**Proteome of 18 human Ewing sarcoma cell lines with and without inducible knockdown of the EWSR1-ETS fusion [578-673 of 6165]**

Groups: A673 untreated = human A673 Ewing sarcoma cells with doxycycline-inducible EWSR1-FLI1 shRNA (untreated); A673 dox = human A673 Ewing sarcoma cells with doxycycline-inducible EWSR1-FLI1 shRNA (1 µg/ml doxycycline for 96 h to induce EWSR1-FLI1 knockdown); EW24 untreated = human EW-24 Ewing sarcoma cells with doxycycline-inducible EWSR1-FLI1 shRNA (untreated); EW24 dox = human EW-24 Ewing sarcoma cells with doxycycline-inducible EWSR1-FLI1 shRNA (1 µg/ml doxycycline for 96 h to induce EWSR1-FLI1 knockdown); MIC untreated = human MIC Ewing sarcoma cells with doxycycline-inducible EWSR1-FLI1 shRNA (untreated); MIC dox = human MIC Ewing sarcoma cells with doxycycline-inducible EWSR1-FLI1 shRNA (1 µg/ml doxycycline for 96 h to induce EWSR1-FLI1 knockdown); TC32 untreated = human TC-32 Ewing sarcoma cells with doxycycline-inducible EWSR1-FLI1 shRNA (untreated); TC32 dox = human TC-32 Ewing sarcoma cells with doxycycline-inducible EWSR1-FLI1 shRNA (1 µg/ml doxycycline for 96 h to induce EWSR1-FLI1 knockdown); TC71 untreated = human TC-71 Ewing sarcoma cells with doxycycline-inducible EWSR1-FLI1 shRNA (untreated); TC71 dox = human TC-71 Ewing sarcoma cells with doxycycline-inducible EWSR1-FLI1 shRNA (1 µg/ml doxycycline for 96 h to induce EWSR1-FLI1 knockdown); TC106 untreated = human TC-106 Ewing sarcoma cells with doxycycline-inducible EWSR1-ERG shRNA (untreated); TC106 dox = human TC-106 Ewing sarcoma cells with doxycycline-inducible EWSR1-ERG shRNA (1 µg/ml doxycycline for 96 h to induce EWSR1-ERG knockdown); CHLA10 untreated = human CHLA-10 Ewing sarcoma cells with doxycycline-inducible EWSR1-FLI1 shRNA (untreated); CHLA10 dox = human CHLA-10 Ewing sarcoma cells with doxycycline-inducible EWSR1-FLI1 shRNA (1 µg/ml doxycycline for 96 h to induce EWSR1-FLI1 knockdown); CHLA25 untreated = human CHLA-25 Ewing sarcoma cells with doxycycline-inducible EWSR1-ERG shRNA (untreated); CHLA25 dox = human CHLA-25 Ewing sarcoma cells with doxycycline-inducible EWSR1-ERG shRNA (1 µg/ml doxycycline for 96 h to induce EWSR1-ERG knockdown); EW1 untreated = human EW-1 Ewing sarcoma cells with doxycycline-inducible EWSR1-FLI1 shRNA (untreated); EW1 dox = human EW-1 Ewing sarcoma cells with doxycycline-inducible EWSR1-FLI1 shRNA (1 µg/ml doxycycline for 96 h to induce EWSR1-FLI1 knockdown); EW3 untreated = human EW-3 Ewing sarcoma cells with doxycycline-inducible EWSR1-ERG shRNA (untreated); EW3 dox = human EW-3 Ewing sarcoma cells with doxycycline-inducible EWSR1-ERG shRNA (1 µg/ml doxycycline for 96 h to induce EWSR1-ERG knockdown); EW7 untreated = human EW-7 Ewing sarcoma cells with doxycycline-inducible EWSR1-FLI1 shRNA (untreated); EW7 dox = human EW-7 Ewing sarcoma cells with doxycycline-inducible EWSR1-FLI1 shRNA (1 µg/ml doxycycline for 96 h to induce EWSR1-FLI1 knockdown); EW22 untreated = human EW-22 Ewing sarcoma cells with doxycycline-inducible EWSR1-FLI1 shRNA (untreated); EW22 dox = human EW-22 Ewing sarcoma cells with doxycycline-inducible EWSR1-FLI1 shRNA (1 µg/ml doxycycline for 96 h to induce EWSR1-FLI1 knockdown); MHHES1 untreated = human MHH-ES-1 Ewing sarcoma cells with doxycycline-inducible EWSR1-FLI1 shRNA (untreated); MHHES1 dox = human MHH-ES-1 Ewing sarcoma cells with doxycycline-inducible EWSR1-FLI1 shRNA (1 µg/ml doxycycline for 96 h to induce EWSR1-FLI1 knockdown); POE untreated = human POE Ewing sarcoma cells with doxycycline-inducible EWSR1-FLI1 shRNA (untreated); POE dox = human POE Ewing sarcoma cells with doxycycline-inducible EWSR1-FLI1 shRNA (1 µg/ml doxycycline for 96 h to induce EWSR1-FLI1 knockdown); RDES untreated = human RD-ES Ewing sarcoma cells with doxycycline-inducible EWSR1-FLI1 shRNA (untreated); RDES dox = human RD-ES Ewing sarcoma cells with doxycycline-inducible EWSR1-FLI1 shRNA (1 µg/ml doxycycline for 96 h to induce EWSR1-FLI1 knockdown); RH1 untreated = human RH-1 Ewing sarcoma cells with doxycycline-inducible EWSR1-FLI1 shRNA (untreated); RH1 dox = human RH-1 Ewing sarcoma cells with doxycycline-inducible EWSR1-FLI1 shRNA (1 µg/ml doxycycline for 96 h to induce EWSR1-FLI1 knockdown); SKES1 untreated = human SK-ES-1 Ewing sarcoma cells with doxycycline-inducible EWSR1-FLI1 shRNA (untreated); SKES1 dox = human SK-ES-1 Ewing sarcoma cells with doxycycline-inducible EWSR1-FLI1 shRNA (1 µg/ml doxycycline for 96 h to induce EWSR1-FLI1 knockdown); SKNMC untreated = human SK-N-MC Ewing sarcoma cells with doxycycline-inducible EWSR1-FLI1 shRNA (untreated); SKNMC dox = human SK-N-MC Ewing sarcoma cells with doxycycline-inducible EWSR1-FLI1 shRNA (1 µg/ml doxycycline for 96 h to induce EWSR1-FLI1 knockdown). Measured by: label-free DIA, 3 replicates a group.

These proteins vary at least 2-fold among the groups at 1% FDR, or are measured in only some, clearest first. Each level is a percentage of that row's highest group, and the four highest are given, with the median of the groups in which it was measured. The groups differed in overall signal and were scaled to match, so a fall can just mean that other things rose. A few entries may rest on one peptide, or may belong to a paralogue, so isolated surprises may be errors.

| gene name | accession | name | levels |
| --- | --- | --- | --- |
| ITM2B | Q9Y287 | Integral membrane protein 2B | TC71 dox (100), EW7 dox (47), EW7 untreated (41), TC71 untreated (30), median of 26 (10) |
| PBX1 | P40424 | Pre-B-cell leukemia transcription factor 1 | CHLA10 dox (100), CHLA10 untreated (88), EW22 dox (48), EW3 untreated (45), median of 28 (13) |
| RSBN1 | Q5VWQ0 | Lysine-specific demethylase 9 | EW22 untreated (100), EW22 dox (95), CHLA10 untreated (70), RH1 untreated (68), median of 26 (50) |
| PPP6R2 | O75170 | Serine/threonine-protein phosphatase 6 regulatory subunit 2 | CHLA25 dox (100), CHLA25 untreated (81), EW3 dox (29), POE untreated (27), median of 36 (11) |
| TCF12 | Q99081 | Transcription factor 12 | POE dox (100), TC32 untreated (67), POE untreated (66), RDES dox (63), median of 34 (34) |
| RGS10 | O43665 | Regulator of G-protein signaling 10 | RDES dox (100), RDES untreated (44), SKNMC untreated (22), SKNMC dox (21), median of 28 (8) |
| POLG2 | Q9UHN1 | DNA polymerase subunit gamma-2 | TC71 untreated (100), TC106 untreated (56), TC106 dox (54), TC71 dox (52), median of 36 (17) |
| SMN1 | Q16637 | Survival motor neuron protein | EW1 untreated (100), EW1 dox (77), MIC untreated (57), TC71 untreated (53), median of 36 (28) |
| TBC1D23 | Q9NUY8 | TBC1 domain family member 23 | POE dox (100), POE untreated (100), A673 dox (64), A673 untreated (51), median of 22 (19) |
| PRNP | P04156 | Major prion protein | RDES dox (100), A673 dox (68), EW22 dox (65), EW7 dox (53), median of 34 (27) |
| TOM1 | O60784 | Target of Myb1 membrane trafficking protein | POE untreated (100), POE dox (87), SKES1 dox (59), MHHES1 dox (57), median of 34 (24) |
| COMMD10 | Q9Y6G5 | COMM domain-containing protein 10 | RH1 untreated (100), RH1 dox (99), SKNMC untreated (78), SKNMC dox (76), median of 36 (30) |
| WARS2 | Q9UGM6 | Tryptophan--tRNA ligase, mitochondrial | EW22 dox (100), EW22 untreated (89), CHLA10 dox (59), CHLA10 untreated (59), median of 30 (32) |
| ATAD2 | Q6PL18 | ATPase family AAA domain-containing protein 2 | EW1 untreated (100), MIC dox (61), MIC untreated (57), EW1 dox (52), median of 36 (22) |
| PLP2 | Q04941 | Proteolipid protein 2 | CHLA10 untreated (100), CHLA10 dox (69), TC32 untreated (58), TC32 dox (55), median of 36 (19) |
| SYT1 | P21579 | Synaptotagmin-1 | EW7 untreated (100), EW7 dox (76), POE untreated (32), A673 untreated (32), median of 32 (10) |
| CNP | P09543 | 2',3'-cyclic-nucleotide 3'-phosphodiesterase | TC32 untreated (100), TC32 dox (93), SKNMC dox (64), RH1 dox (58), median of 36 (26) |
| DNAAF5 | Q86Y56 | Dynein axonemal assembly factor 5 | MHHES1 dox (100), RDES dox (42), TC32 dox (28), EW7 dox (24), median of 36 (16) |
| RNF138 | Q8WVD3 | E3 ubiquitin-protein ligase RNF138 | RDES dox (100), SKNMC dox (60), MHHES1 dox (49), MHHES1 untreated (47), median of 24 (37) |
| RAB12 | Q6IQ22 | Ras-related protein Rab-12 | CHLA25 dox (100), CHLA25 untreated (71), MIC dox (68), MIC untreated (65), median of 36 (17) |
| ENDOG | Q14249 | Endonuclease G, mitochondrial | RDES dox (100), TC32 dox (90), RH1 untreated (81), TC32 untreated (77), median of 26 (46) |
| TRMT5 | Q32P41 | tRNA (guanine(37)-N(1))-methyltransferase | EW1 dox (100), EW1 untreated (80), SKES1 dox (77), TC106 dox (76), median of 36 (21) |
| PML | P29590 | Protein PML | A673 dox (100), A673 untreated (87), MHHES1 dox (45), EW3 untreated (44), median of 34 (10) |
| AKR1B1 | P15121 | Aldo-keto reductase family 1 member B1 | RDES dox (100), CHLA25 dox (95), EW3 dox (88), CHLA25 untreated (83), median of 36 (44) |
| IFIT2 | P09913 | Interferon-induced protein with tetratricopeptide repeats 2 | MHHES1 dox (100), MHHES1 untreated (32), SKES1 untreated (20), SKES1 dox (18), median of 28 (7) |
| PALB2 | Q86YC2 | Partner and localizer of BRCA2 | TC106 untreated (100), TC106 dox (97), TC71 untreated (82), CHLA25 dox (68), median of 36 (32) |
| ITGAV | P06756 | Integrin alpha-V | RDES dox (100), TC32 dox (74), A673 dox (71), EW22 dox (59), median of 30 (17) |
| TRAF2 | Q12933 | TNF receptor-associated factor 2 | POE dox (100), RDES untreated (90), POE untreated (87), EW7 untreated (76), median of 32 (34) |
| CHD1L | Q86WJ1 | Chromodomain-helicase-DNA-binding protein 1-like | EW22 untreated (100), EW22 dox (90), TC32 dox (79), SKES1 dox (60), median of 36 (12) |
| ZNF428 | Q96B54 | Zinc finger protein 428 | CHLA10 dox (100), CHLA10 untreated (71), SKNMC dox (52), EW3 dox (49), median of 36 (25) |
| SYNGR1 | O43759 | Synaptogyrin-1 | CHLA25 dox (100), CHLA25 untreated (58), MIC untreated (45), MIC dox (44), median of 32 (19) |
| YARS2 | Q9Y2Z4 | Tyrosine--tRNA ligase, mitochondrial | POE dox (100), EW1 dox (78), POE untreated (71), RH1 untreated (61), median of 36 (32) |
| USP48 | Q86UV5 | Ubiquitin carboxyl-terminal hydrolase 48 | EW22 dox (100), EW22 untreated (98), EW7 untreated (84), MHHES1 dox (76), median of 36 (38) |
| ETFB | P38117 | Electron transfer flavoprotein subunit beta | TC106 dox (100), CHLA25 dox (97), EW3 dox (85), CHLA25 untreated (84), median of 36 (45) |
| FH | P07954 | Fumarate hydratase, mitochondrial | EW3 dox (100), TC32 untreated (77), EW3 untreated (76), TC32 dox (72), median of 36 (15) |
| HIBADH | P31937 | 3-hydroxyisobutyrate dehydrogenase, mitochondrial | CHLA10 dox (100), MHHES1 dox (77), CHLA10 untreated (77), EW7 dox (65), median of 36 (33) |
| DCAKD | Q8WVC6 | Dephospho-CoA kinase domain-containing protein | EW3 untreated (100), EW3 dox (83), SKES1 dox (81), SKES1 untreated (64), median of 32 (22) |
| SURF1 | Q15526 | Surfeit locus protein 1 | SKNMC dox (100), SKNMC untreated (88), SKES1 dox (86), SKES1 untreated (70), median of 26 (23) |
| CYRIA | Q9H0Q0 | CYFIP-related Rac1 interactor A | CHLA25 untreated (100), A673 untreated (91), CHLA25 dox (87), EW24 dox (73), median of 36 (45) |
| MIB2 | Q96AX9 | E3 ubiquitin-protein ligase MIB2 | EW22 dox (100), EW22 untreated (96), EW7 dox (93), TC71 untreated (90), median of 30 (51) |
| SIPA1L1 | O43166 | Signal-induced proliferation-associated 1-like protein 1 | TC32 untreated (100), TC32 dox (90), POE dox (40), RH1 untreated (36), median of 16 (20) |
| BAG4 | O95429 | BAG family molecular chaperone regulator 4 | TC106 dox (100), TC106 untreated (88), TC32 dox (50), TC32 untreated (49), median of 30 (18) |
| COG3 | Q96JB2 | Conserved oligomeric Golgi complex subunit 3 | EW24 untreated (100), EW24 dox (89), EW7 dox (45), EW7 untreated (35), median of 28 (15) |
| JPH1 | Q9HDC5 | Junctophilin-1 | RH1 untreated (100), MIC untreated (78), RH1 dox (75), TC32 untreated (64), median of 24 (23) |
| CACNA2D1 | P54289 | Voltage-dependent calcium channel subunit alpha-2/delta-1 | EW3 dox (100), SKNMC dox (67), CHLA25 dox (48), EW3 untreated (45), median of 30 (17) |
| NT5DC1 | Q5TFE4 | 5'-nucleotidase domain-containing protein 1 | RH1 dox (100), TC106 untreated (98), TC106 dox (95), RH1 untreated (78), median of 34 (41) |
| LSM7 | Q9UK45 | U6 snRNA-associated Sm-like protein LSm7 | TC106 untreated (100), SKES1 untreated (95), SKES1 dox (88), TC106 dox (84), median of 34 (42) |
| KYAT1 | Q16773 | Kynurenine--oxoglutarate transaminase 1 | POE untreated (100), POE dox (90), EW22 dox (79), EW22 untreated (75), median of 20 (40) |
| DDX31 | Q9H8H2 | ATP-dependent DNA helicase DDX31 | SKES1 untreated (100), SKES1 dox (97), TC71 untreated (44), TC71 dox (38), median of 36 (13) |
| ASAH1 | Q13510 | Acid ceramidase | CHLA10 dox (100), CHLA10 untreated (77), EW3 dox (48), EW22 dox (33), median of 36 (14) |
| NDUFB7 | P17568 | NADH dehydrogenase [ubiquinone] 1 beta subcomplex subunit 7 | CHLA10 dox (100), CHLA10 untreated (53), TC71 untreated (32), POE dox (30), median of 28 (20) |
| EPHX1 | P07099 | Epoxide hydrolase 1 | EW7 dox (100), EW7 untreated (60), CHLA25 dox (51), TC106 dox (40), median of 36 (17) |
| BACC1 | Q8IXM2 | BPTF-associated chromatin complex component 1 | EW3 dox (100), EW3 untreated (95), EW1 dox (61), EW1 untreated (51), median of 32 (25) |
| DYSF | O75923 | Dysferlin | RDES dox (100), RDES untreated (56), TC106 dox (35), CHLA25 untreated (31), median of 18 (14) |
| DNAJC1 | Q96KC8 | DnaJ homolog subfamily C member 1 | POE untreated (100), EW7 untreated (70), POE dox (64), EW7 dox (56), median of 24 (21) |
| UTP25 | Q68CQ4 | U3 small nucleolar RNA-associated protein 25 homolog | EW24 untreated (100), EW24 dox (70), SKES1 untreated (57), TC71 untreated (56), median of 28 (24) |
| MAP4K5 | Q9Y4K4 | Mitogen-activated protein kinase kinase kinase kinase 5 | RDES dox (100), A673 dox (81), A673 untreated (77), RDES untreated (70), median of 28 (17) |
| PPID | Q08752 | Peptidyl-prolyl cis-trans isomerase D | A673 untreated (100), TC106 dox (99), A673 dox (92), RDES untreated (81), median of 36 (46) |
| IGFBP2 | P18065 | Insulin-like growth factor-binding protein 2 | EW22 dox (100), A673 dox (58), MHHES1 dox (52), EW22 untreated (47), median of 28 (11) |
| ISOC2 | Q96AB3 | Isochorismatase domain-containing protein 2 | CHLA10 dox (100), CHLA10 untreated (89), EW7 dox (74), SKNMC dox (57), median of 36 (25) |
| ATP11C | Q8NB49 | Phospholipid-transporting ATPase IG | CHLA10 dox (100), CHLA10 untreated (94), EW7 untreated (81), EW7 dox (75), median of 36 (26) |
| ARK2N | Q96B23 | Protein ARK2N | RDES untreated (100), RDES dox (98), EW24 untreated (94), POE untreated (68), median of 36 (13) |
| WIPI2 | Q9Y4P8 | WD repeat domain phosphoinositide-interacting protein 2 | CHLA10 dox (100), CHLA10 untreated (83), SKNMC dox (69), SKNMC untreated (52), median of 34 (25) |
| YAP1 | P46937 | Transcriptional coactivator YAP1 | A673 dox (100), EW22 dox (99), EW3 untreated (81), EW22 untreated (69), median of 20 (31) |
| GSN | P06396 | Gelsolin | MHHES1 dox (100), TC106 dox (87), POE dox (86), RH1 dox (65), median of 36 (20) |
| KEAP1 | Q14145 | Kelch-like ECH-associated protein 1 | POE untreated (100), POE dox (74), TC71 untreated (70), A673 dox (58), median of 20 (28) |
| MT-ATP8 | P03928 | ATP synthase F(0) complex subunit 8 | EW7 untreated (100), EW7 dox (84), MHHES1 untreated (83), RH1 dox (75), median of 36 (37) |
| DNASE2 | O00115 | Deoxyribonuclease-2-alpha | A673 dox (100), A673 untreated (77), SKNMC dox (55), SKNMC untreated (53), median of 28 (12) |
| MYO1B | O43795 | Unconventional myosin-Ib | RDES dox (100), RDES untreated (58), MIC untreated (39), SKES1 dox (35), median of 32 (15) |
| RBM19 | Q9Y4C8 | Probable RNA-binding protein 19 | EW1 untreated (100), POE untreated (98), POE dox (97), MHHES1 untreated (96), median of 36 (36) |
| PUS7 | Q96PZ0 | Pseudouridylate synthase 7 homolog | TC106 dox (100), CHLA25 untreated (60), TC106 untreated (55), CHLA10 dox (50), median of 36 (16) |
| ELP4 | Q96EB1 | Elongator complex protein 4 | RDES untreated (100), RDES dox (99), TC32 dox (89), A673 dox (76), median of 26 (53) |
| NFS1 | Q9Y697 | Cysteine desulfurase | RH1 dox (100), EW7 untreated (98), EW7 dox (93), RH1 untreated (89), median of 36 (19) |
| CASC3 | O15234 | Protein CASC3 | CHLA25 untreated (100), POE untreated (81), MHHES1 untreated (67), TC32 untreated (67), median of 34 (47) |
| TFB1M | Q8WVM0 | Dimethyladenosine transferase 1, mitochondrial | TC71 untreated (100), MHHES1 dox (94), MHHES1 untreated (70), SKNMC untreated (68), median of 34 (31) |
| CHD1 | O14646 | Chromodomain-helicase-DNA-binding protein 1 | TC106 dox (100), TC106 untreated (91), EW1 untreated (77), RDES untreated (76), median of 36 (38) |
| EBF3 | Q9H4W6 | Transcription factor COE3 | RH1 dox (100), RH1 untreated (72), EW22 dox (52), TC106 untreated (37), median of 30 (11) |
| DSCC1 | Q9BVC3 | Sister chromatid cohesion protein DCC1 | RH1 untreated (100), EW7 dox (100), EW7 untreated (98), RH1 dox (96), median of 28 (20) |
| PIK3C3 | Q8NEB9 | Phosphatidylinositol 3-kinase catalytic subunit type 3 | EW24 untreated (100), CHLA10 dox (94), A673 dox (94), EW7 dox (92), median of 30 (74) |
| SLC25A22 | Q9H936 | Mitochondrial glutamate carrier 1 | EW22 dox (100), SKES1 dox (96), MHHES1 dox (86), EW1 dox (85), median of 36 (42) |
| SRD5A3 | Q9H8P0 | Polyprenal reductase | RH1 untreated (100), RH1 dox (90), MHHES1 untreated (76), SKES1 untreated (66), median of 18 (61) |
| DENND6A | Q8IWF6 | Protein DENND6A | CHLA25 dox (100), CHLA25 untreated (86), TC106 dox (76), MIC untreated (69), median of 30 (18) |
| LIMD1 | Q9UGP4 | LIM domain-containing protein 1 | TC32 dox (100), TC32 untreated (93), CHLA10 untreated (68), CHLA10 dox (61), median of 32 (21) |
| VCPIP1 | Q96JH7 | Deubiquitinating protein VCPIP1 | MIC dox (100), A673 dox (75), A673 untreated (66), MHHES1 untreated (56), median of 36 (18) |
| C1QTNF3 | Q9BXJ4 | Complement C1q tumor necrosis factor-related protein 3 | TC106 dox (100), TC71 dox (88), EW7 dox (85), CHLA25 untreated (85), median of 24 (14) |
| SCAMP1 | O15126 | Secretory carrier-associated membrane protein 1 | EW3 untreated (100), EW3 dox (69), EW1 untreated (65), EW1 dox (64), median of 36 (20) |
| AKAP1 | Q92667 | A-kinase anchor protein 1, mitochondrial | TC106 dox (100), TC106 untreated (89), SKNMC untreated (52), TC71 untreated (47), median of 36 (23) |
| EPHB1 | P54762 | Ephrin type-B receptor 1 | A673 untreated (100), A673 dox (80), MHHES1 dox (64), MHHES1 untreated (62), median of 32 (24) |
| CPT1A | P50416 | Carnitine O-palmitoyltransferase 1, liver isoform | CHLA25 dox (100), EW7 dox (100), CHLA25 untreated (80), POE dox (79), median of 34 (32) |
| NARS2 | Q96I59 | Asparaginyl-tRNA synthetase | MHHES1 dox (100), A673 untreated (78), A673 dox (73), EW22 dox (60), median of 36 (39) |
| MCAM | P43121 | Cell surface glycoprotein MUC18 | A673 dox (100), EW22 dox (73), RDES untreated (66), RDES dox (49), median of 26 (12) |
| SLC25A11 | Q02978 | Mitochondrial 2-oxoglutarate/malate carrier protein | EW1 dox (100), EW1 untreated (83), EW3 untreated (50), EW3 dox (47), median of 36 (34) |
| SLC2A1 | P11166 | Solute carrier family 2, facilitated glucose transporter member 1 | RDES dox (100), EW3 untreated (76), EW3 dox (68), EW7 untreated (62), median of 36 (17) |
| NUDT19 | A8MXV4 | Acyl-coenzyme A diphosphatase NUDT19 | TC71 dox (100), TC32 dox (84), A673 untreated (79), TC32 untreated (78), median of 22 (28) |
| FAM98B | Q52LJ0 | Protein FAM98B | RH1 dox (100), RH1 untreated (90), TC32 untreated (87), TC32 dox (82), median of 36 (9) |
| KRI1 | Q8N9T8 | Protein KRI1 homolog | SKES1 untreated (100), CHLA10 untreated (96), SKES1 dox (84), CHLA10 dox (74), median of 36 (39) |